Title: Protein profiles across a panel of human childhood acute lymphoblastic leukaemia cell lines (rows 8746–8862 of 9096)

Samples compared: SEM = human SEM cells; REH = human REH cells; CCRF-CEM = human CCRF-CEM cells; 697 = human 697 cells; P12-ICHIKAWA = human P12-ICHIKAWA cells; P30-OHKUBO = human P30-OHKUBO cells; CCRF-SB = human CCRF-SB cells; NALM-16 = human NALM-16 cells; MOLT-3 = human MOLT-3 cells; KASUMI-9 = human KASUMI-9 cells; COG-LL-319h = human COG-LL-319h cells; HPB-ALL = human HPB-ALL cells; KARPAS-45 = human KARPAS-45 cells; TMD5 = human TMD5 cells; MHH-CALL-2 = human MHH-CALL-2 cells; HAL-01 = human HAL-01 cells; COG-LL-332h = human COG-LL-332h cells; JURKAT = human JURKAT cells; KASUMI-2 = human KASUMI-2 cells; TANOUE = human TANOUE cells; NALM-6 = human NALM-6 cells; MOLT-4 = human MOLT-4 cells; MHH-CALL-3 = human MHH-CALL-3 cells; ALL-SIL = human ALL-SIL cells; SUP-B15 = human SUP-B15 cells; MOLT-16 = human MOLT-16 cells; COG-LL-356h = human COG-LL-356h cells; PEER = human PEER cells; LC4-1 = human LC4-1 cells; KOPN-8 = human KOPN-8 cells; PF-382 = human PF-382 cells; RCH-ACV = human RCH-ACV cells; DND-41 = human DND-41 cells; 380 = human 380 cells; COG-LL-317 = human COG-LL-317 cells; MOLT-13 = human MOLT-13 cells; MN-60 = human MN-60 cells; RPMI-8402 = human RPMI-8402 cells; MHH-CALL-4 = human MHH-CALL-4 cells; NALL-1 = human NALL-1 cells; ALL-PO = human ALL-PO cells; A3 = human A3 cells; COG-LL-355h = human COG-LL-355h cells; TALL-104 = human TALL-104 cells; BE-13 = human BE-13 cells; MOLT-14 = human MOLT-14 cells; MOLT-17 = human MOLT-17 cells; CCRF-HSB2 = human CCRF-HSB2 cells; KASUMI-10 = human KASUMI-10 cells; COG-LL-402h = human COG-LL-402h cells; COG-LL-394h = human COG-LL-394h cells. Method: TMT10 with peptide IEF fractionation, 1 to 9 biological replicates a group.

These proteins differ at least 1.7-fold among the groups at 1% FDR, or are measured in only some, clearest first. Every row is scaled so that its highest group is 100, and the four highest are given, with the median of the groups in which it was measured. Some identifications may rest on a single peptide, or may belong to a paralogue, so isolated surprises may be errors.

symbol	protein	levels
JPT2	Jupiter microtubule associated homolog 2	TANOUE (100), 697 (89), REH (79), MOLT-4 (76), median of 50 (54)
OSER1	Oxidative stress-responsive serine-rich protein 1	DND-41 (100), JURKAT (88), A3 (85), TANOUE (70), median of 51 (54)
DRAM2	DNA damage-regulated autophagy modulator protein 2	COG-LL-356h (100), KASUMI-10 (94), MHH-CALL-2 (90), PEER (85), median of 51 (64)
CEP104	Centrosomal protein of 104 kDa	TALL-104 (100), JURKAT (89), NALM-6 (83), MOLT-17 (83), median of 51 (72)
ERCC6L2	DNA excision repair protein ERCC-6-like 2	MHH-CALL-3 (100), SEM (91), RCH-ACV (91), RPMI-8402 (89), median of 51 (71)
VCPKMT	Protein N-lysine methyltransferase METTL21D	COG-LL-319h (100), COG-LL-332h (89), COG-LL-394h (88), MHH-CALL-4 (87), median of 51 (74)
TARDBP	TAR DNA binding protein	KARPAS-45 (100), HPB-ALL (98), REH (94), MHH-CALL-2 (94), median of 50 (75)
YIPF4	Protein YIPF4	KASUMI-10 (100), KOPN-8 (97), COG-LL-355h (95), KASUMI-9 (94), median of 49 (80)
RALGAPA1	Ral GTPase activating protein catalytic alpha subunit 1	REH (100), ALL-PO (75), HAL-01 (72), DND-41 (60), median of 23 (44)
BAG6	Large proline-rich protein BAG6	TANOUE (100), PEER (86), JURKAT (83), BE-13 (83), median of 51 (70)
POLD3	DNA polymerase delta subunit 3	COG-LL-394h (100), MOLT-3 (97), ALL-PO (93), A3 (92), median of 51 (74)
LLPH	Protein LLP homolog	JURKAT (100), HPB-ALL (99), A3 (96), NALM-6 (94), median of 51 (77)
MAVS	Mitochondrial antiviral-signaling protein	TALL-104 (100), COG-LL-394h (88), MOLT-4 (78), KASUMI-10 (76), median of 51 (62)
RAB5IF	GEL complex subunit OPTI	DND-41 (100), HPB-ALL (89), COG-LL-332h (88), KASUMI-10 (87), median of 51 (61)
MRE11	Double-strand break repair protein MRE11	MOLT-14 (100), CCRF-SB (99), COG-LL-356h (98), RPMI-8402 (96), median of 51 (81)
RMI2	RecQ-mediated genome instability protein 2	MOLT-14 (100), MOLT-13 (92), RPMI-8402 (91), 380 (85), median of 51 (69)
API5	Apoptosis inhibitor 5	DND-41 (100), REH (99), MHH-CALL-2 (94), NALL-1 (93), median of 51 (74)
MZT2B	Mitotic-spindle organizing protein 2B	COG-LL-394h (100), COG-LL-402h (84), KARPAS-45 (79), PF-382 (79), median of 39 (62)
DNAJC30	DnaJ homolog subfamily C member 30, mitochondrial	KASUMI-2 (100), MN-60 (94), COG-LL-356h (93), MHH-CALL-3 (90), median of 51 (66)
ENO1	Alpha-enolase	ALL-SIL (100), BE-13 (96), DND-41 (91), NALL-1 (82), median of 51 (56)
SS18L1	Calcium-responsive transactivator	MOLT-3 (100), HPB-ALL (97), ALL-PO (90), COG-LL-394h (87), median of 51 (60)
FBXL14	F-box/LRR-repeat protein 14	JURKAT (100), CCRF-CEM (90), ALL-SIL (83), A3 (80), median of 51 (60)
COL6A3	collagen type VI alpha 3 chain	380 (100), MOLT-13 (78), DND-41 (58), TMD5 (47), median of 7 (47)
PIGG	GPI ethanolamine phosphate transferase 2, catalytic subunit	BE-13 (100), ALL-PO (84), CCRF-SB (78), KASUMI-10 (73), median of 40 (49)
KDM4A	Lysine-specific demethylase 4A	BE-13 (100), PEER (97), CCRF-HSB2 (95), SUP-B15 (91), median of 51 (75)
ZNF655	Zinc finger protein 655	ALL-SIL (100), DND-41 (94), HPB-ALL (93), CCRF-HSB2 (92), median of 51 (71)
TPGS2	Tubulin polyglutamylase complex subunit 2	NALM-16 (100), MHH-CALL-2 (99), 697 (98), PF-382 (95), median of 51 (59)
C2orf49	Ashwin	MOLT-4 (100), JURKAT (95), HPB-ALL (82), MOLT-17 (80), median of 51 (59)
CCNY	Cyclin-Y	TALL-104 (100), COG-LL-355h (97), NALM-16 (83), 697 (83), median of 51 (65)
ZNF92	Zinc finger protein 92	RCH-ACV (100), TANOUE (97), KOPN-8 (96), 697 (93), median of 51 (76)
PSMB3	Proteasome subunit beta type-3	CCRF-SB (100), COG-LL-356h (92), TALL-104 (92), JURKAT (92), median of 51 (77)
AC069257.4	novel protein	TALL-104 (100), RPMI-8402 (90), COG-LL-394h (88), CCRF-HSB2 (85), median of 51 (59)
RALY	RNA-binding protein Raly	COG-LL-394h (100), KASUMI-10 (94), ALL-SIL (88), MOLT-13 (87), median of 51 (63)
KRCC1	Lysine-rich coiled-coil protein 1	COG-LL-402h (100), HPB-ALL (91), MOLT-14 (87), KASUMI-9 (86), median of 51 (60)
MYLIP	E3 ubiquitin-protein ligase MYLIP	CCRF-SB (100), HPB-ALL (92), PEER (90), COG-LL-356h (88), median of 25 (59)
NGRN	Neugrin	SEM (100), MN-60 (89), 697 (83), TANOUE (83), median of 51 (64)
TCF19	Transcription factor 19	MHH-CALL-3 (100), COG-LL-394h (85), ALL-SIL (84), JURKAT (83), median of 51 (56)
ZNF169	Zinc finger protein 169	MHH-CALL-3 (100), COG-LL-402h (96), MHH-CALL-4 (90), P12-ICHIKAWA (85), median of 43 (60)
ZNF613	Zinc finger protein 613	HPB-ALL (100), MOLT-17 (94), MOLT-14 (85), SEM (80), median of 51 (58)
HDGFL2	Hepatoma-derived growth factor-related protein 2	MOLT-14 (100), COG-LL-394h (97), BE-13 (92), ALL-PO (85), median of 51 (66)
PHF12	PHD finger protein 12	COG-LL-394h (100), TMD5 (99), COG-LL-319h (97), KASUMI-9 (93), median of 51 (82)
ERCC5	DNA excision repair protein ERCC-5	BE-13 (100), COG-LL-317 (95), TMD5 (91), DND-41 (90), median of 51 (71)
C5orf34	Uncharacterized protein C5orf34	KOPN-8 (100), SEM (91), SUP-B15 (90), HAL-01 (88), median of 51 (68)
DCAF15	DDB1- and CUL4-associated factor 15	JURKAT (100), MOLT-3 (97), A3 (96), MOLT-4 (83), median of 51 (65)
DENND4A	C-myc promoter-binding protein	COG-LL-356h (100), CCRF-SB (94), MHH-CALL-3 (92), MN-60 (87), median of 30 (54)
UQCRH	Cytochrome b-c1 complex subunit 6, mitochondrial	TANOUE (100), MN-60 (74), KARPAS-45 (72), ALL-PO (72), median of 51 (58)
TOB2	Protein Tob2	CCRF-HSB2 (100), HPB-ALL (96), DND-41 (85), COG-LL-319h (80), median of 51 (63)
HDGFL2	HDGF like 2	MOLT-14 (100), COG-LL-394h (99), CCRF-HSB2 (82), BE-13 (78), median of 46 (57)
SMARCA4	SWI/SNF related, matrix associated, actin dependent regulator of chromatin, subfamily a, member 4	ALL-SIL (100), PF-382 (99), KARPAS-45 (98), COG-LL-402h (96), median of 51 (75)
COQ6	Ubiquinone biosynthesis monooxygenase COQ6, mitochondrial	KASUMI-10 (100), COG-LL-394h (92), TALL-104 (87), TMD5 (85), median of 51 (65)
C19orf25	UPF0449 protein C19orf25	MOLT-3 (100), MHH-CALL-3 (100), MOLT-4 (99), PEER (98), median of 51 (75)
HROB	Homologous recombination OB-fold protein	RPMI-8402 (100), KOPN-8 (95), HAL-01 (94), MOLT-3 (94), median of 51 (82)
DELE1	DAP3-binding cell death enhancer 1	LC4-1 (100), MOLT-16 (88), KASUMI-10 (72), KOPN-8 (71), median of 50 (55)
EEF1AKMT3	EEF1A lysine methyltransferase 3	ALL-PO (100), SUP-B15 (96), MHH-CALL-3 (82), JURKAT (79), median of 16 (53)
BTBD7	BTB/POZ domain-containing protein 7	MHH-CALL-3 (100), NALM-16 (96), ALL-PO (93), 380 (92), median of 51 (70)
CFAP418	Cilia- and flagella-associated protein 418	ALL-SIL (100), KASUMI-2 (92), MHH-CALL-2 (91), TMD5 (90), median of 51 (72)
GPR107	G protein-coupled receptor 107	RPMI-8402 (100), COG-LL-332h (94), MOLT-4 (88), CCRF-CEM (88), median of 51 (67)
MSL3	MSL complex subunit 3	ALL-SIL (100), NALM-16 (98), TMD5 (97), HPB-ALL (97), median of 51 (79)
PFDN5	Prefoldin subunit 5	DND-41 (100), RPMI-8402 (90), MOLT-4 (87), MOLT-14 (83), median of 51 (69)
CDK7	Cyclin-dependent kinase 7	A3 (100), TANOUE (95), BE-13 (87), JURKAT (85), median of 51 (71)
PEX7	Peroxisomal targeting signal 2 receptor	COG-LL-394h (100), A3 (66), MOLT-4 (59), DND-41 (58), median of 51 (51)
TMED2	Transmembrane emp24 domain-containing protein 2	TANOUE (100), KASUMI-10 (99), TALL-104 (96), COG-LL-355h (87), median of 51 (71)
ANKS1A	Ankyrin repeat and SAM domain-containing protein 1A	NALM-6 (100), COG-LL-355h (100), PF-382 (94), RCH-ACV (93), median of 51 (73)
FRS2	Fibroblast growth factor receptor substrate 2	SUP-B15 (100), P12-ICHIKAWA (99), COG-LL-394h (94), DND-41 (91), median of 37 (71)
HSPA8	heat shock protein family A (Hsp70) member 8	ALL-PO (100), TALL-104 (97), COG-LL-402h (97), COG-LL-355h (72), median of 51 (50)
OSBPL8	oxysterol binding protein like 8	P12-ICHIKAWA (100), DND-41 (97), ALL-SIL (94), KOPN-8 (93), median of 36 (61)
TMEM147	transmembrane protein 147	ALL-PO (100), NALM-6 (81), HAL-01 (76), COG-LL-355h (75), median of 51 (62)
C12orf66	chromosome 12 open reading frame 66	MN-60 (100), ALL-PO (95), KASUMI-10 (89), MOLT-14 (86), median of 51 (65)
NAGK	N-acetylglucosamine kinase	COG-LL-355h (100), TALL-104 (67), A3 (51), REH (51), median of 14 (39)
GOLM2	Protein GOLM2	MOLT-17 (100), MOLT-16 (92), COG-LL-356h (86), BE-13 (85), median of 51 (51)
RAB2B	RAB2B, member RAS oncogene family	NALM-16 (100), JURKAT (92), TALL-104 (87), COG-LL-394h (86), median of 51 (64)
RNFT1	E3 ubiquitin-protein ligase RNFT1	NALM-16 (100), TALL-104 (89), KASUMI-2 (85), MHH-CALL-4 (84), median of 51 (64)
LARP1B	La-related protein 1B	HPB-ALL (100), 697 (96), MOLT-13 (96), REH (91), median of 51 (69)
RAB5C	Ras-related protein Rab-5C	COG-LL-394h (100), COG-LL-355h (96), BE-13 (88), MOLT-13 (85), median of 51 (71)
C11orf68	UPF0696 protein C11orf68	TALL-104 (100), COG-LL-355h (91), MHH-CALL-4 (89), MOLT-14 (88), median of 51 (72)
WBP2	WW domain binding protein 2	COG-LL-402h (100), NALM-16 (92), RPMI-8402 (90), MOLT-13 (87), median of 49 (66)
PVRIG	Transmembrane protein PVRIG	HPB-ALL (100), COG-LL-317 (99), CCRF-CEM (95), MOLT-4 (94), median of 45 (67)
SMPD4	Sphingomyelin phosphodiesterase 4	NALM-16 (100), COG-LL-332h (75), 380 (75), PEER (73), median of 51 (60)
ZNF581	Zinc finger protein 581	697 (100), COG-LL-394h (97), REH (96), MN-60 (95), median of 49 (68)
CCNL1	Cyclin-L1	COG-LL-319h (100), TMD5 (94), HPB-ALL (93), COG-LL-402h (92), median of 51 (78)
CFAP20	Cilia- and flagella-associated protein 20	LC4-1 (100), MOLT-14 (97), JURKAT (95), MOLT-13 (93), median of 51 (78)
SRRD	SRR1-like protein	MN-60 (100), COG-LL-356h (78), P30-OHKUBO (76), CCRF-SB (75), median of 49 (60)
SSR1	Translocon-associated protein subunit alpha	TANOUE (100), MOLT-16 (85), COG-LL-394h (81), PEER (80), median of 51 (63)
HLCS	holocarboxylase synthetase	TALL-104 (100), NALM-16 (98), CCRF-CEM (58), CCRF-SB (56), median of 15 (47)
SMN1	Survival motor neuron protein	NALL-1 (100), MOLT-14 (89), BE-13 (88), CCRF-HSB2 (85), median of 51 (72)
RAB6A	Ras-related protein Rab-6A	TALL-104 (100), NALL-1 (95), KOPN-8 (93), CCRF-HSB2 (90), median of 51 (72)
ALG3	Dol-P-Man:Man(5)GlcNAc(2)-PP-Dol alpha-1,3-mannosyltransferase	NALL-1 (100), ALL-PO (97), A3 (95), REH (81), median of 51 (58)
FUT4	Alpha-(1,3)-fucosyltransferase 4	BE-13 (100), PEER (99), P12-ICHIKAWA (98), MHH-CALL-3 (95), median of 51 (72)
DHFR	Dihydrofolate reductase	COG-LL-402h (100), COG-LL-317 (98), MOLT-14 (97), MHH-CALL-2 (94), median of 51 (69)
TAF8	TATA-box binding protein associated factor 8	CCRF-CEM (100), TANOUE (90), JURKAT (84), NALL-1 (78), median of 35 (61)
RRN3	RRN3 homolog, RNA polymerase I transcription factor	SEM (100), A3 (91), KASUMI-10 (82), JURKAT (80), median of 51 (59)
METTL25B	Methyltransferase-like protein 25B	COG-LL-356h (100), MOLT-14 (95), MOLT-16 (94), TANOUE (90), median of 39 (63)
TMEM160	Transmembrane protein 160	MOLT-3 (100), KARPAS-45 (82), BE-13 (82), MOLT-4 (81), median of 51 (64)
ZNF430	Zinc finger protein 430	COG-LL-355h (100), COG-LL-332h (98), COG-LL-319h (94), COG-LL-394h (92), median of 51 (68)
CSPP1	centrosome and spindle pole associated protein 1	SUP-B15 (100), NALM-6 (100), KARPAS-45 (99), JURKAT (98), median of 51 (70)
TIMM9	Mitochondrial import inner membrane translocase subunit Tim9	MN-60 (100), ALL-PO (87), TMD5 (82), COG-LL-355h (81), median of 51 (62)
CENPE	Centromere-associated protein E	RPMI-8402 (100), MOLT-17 (93), COG-LL-317 (82), 697 (82), median of 51 (58)
RUNX1	Runt-related transcription factor 1	697 (100), P12-ICHIKAWA (90), JURKAT (86), SEM (86), median of 42 (63)
ZNF587B	zinc finger protein 587B	697 (100), MHH-CALL-3 (94), P12-ICHIKAWA (84), NALM-6 (83), median of 41 (63)
BCKDHB	2-oxoisovalerate dehydrogenase subunit beta, mitochondrial	COG-LL-355h (100), MHH-CALL-4 (98), KASUMI-9 (94), KARPAS-45 (86), median of 51 (68)
WIPI2	WD repeat domain phosphoinositide-interacting protein 2	A3 (100), PEER (99), TANOUE (95), REH (91), median of 51 (74)
TAOK2	Serine/threonine-protein kinase TAO2	TALL-104 (100), BE-13 (99), RCH-ACV (97), COG-LL-319h (92), median of 51 (68)
FBXW5	F-box/WD repeat-containing protein 5	MHH-CALL-3 (100), TALL-104 (94), CCRF-SB (90), KASUMI-2 (80), median of 51 (64)
CENPO	Centromere protein O	DND-41 (100), HPB-ALL (97), ALL-SIL (93), MHH-CALL-3 (91), median of 51 (73)
PUS7L	Pseudouridylate synthase PUS7L	TANOUE (100), MN-60 (97), NALM-6 (97), MOLT-16 (97), median of 51 (78)
MIS12	Protein MIS12 homolog	MHH-CALL-3 (100), COG-LL-319h (99), PF-382 (92), TMD5 (91), median of 51 (79)
KIAA2013	Uncharacterized protein KIAA2013	TANOUE (100), BE-13 (91), KASUMI-10 (85), PEER (82), median of 51 (67)
EXOC5	Exocyst complex component 5	CCRF-HSB2 (100), A3 (98), RPMI-8402 (94), TALL-104 (91), median of 48 (70)
PGK1	Phosphoglycerate kinase 1	P12-ICHIKAWA (100), TALL-104 (99), DND-41 (97), ALL-SIL (96), median of 51 (59)
THOC5	THO complex subunit 5	JURKAT (100), MN-60 (86), HPB-ALL (85), 380 (82), median of 51 (71)
ATXN2	ataxin 2	KARPAS-45 (100), RPMI-8402 (83), 697 (79), NALL-1 (77), median of 46 (63)
MED25	mediator complex subunit 25	RPMI-8402 (100), MOLT-14 (86), KASUMI-10 (84), KARPAS-45 (83), median of 51 (67)
RPL36AL	Ribosomal protein eL42-like	MN-60 (100), TALL-104 (95), 697 (92), KOPN-8 (90), median of 51 (72)
PAFAH1B2	Platelet-activating factor acetylhydrolase IB subunit alpha2	MN-60 (100), COG-LL-355h (86), COG-LL-394h (85), TANOUE (80), median of 51 (63)
ANKRD54	Ankyrin repeat domain-containing protein 54	COG-LL-394h (100), MHH-CALL-3 (89), JURKAT (89), CCRF-HSB2 (87), median of 51 (69)
FAU	FAU ubiquitin like and ribosomal protein S30 fusion	MN-60 (100), 697 (89), JURKAT (89), COG-LL-356h (88), median of 51 (69)
TMX2	Thioredoxin-related transmembrane protein 2	PEER (100), JURKAT (91), COG-LL-332h (90), TANOUE (90), median of 51 (61)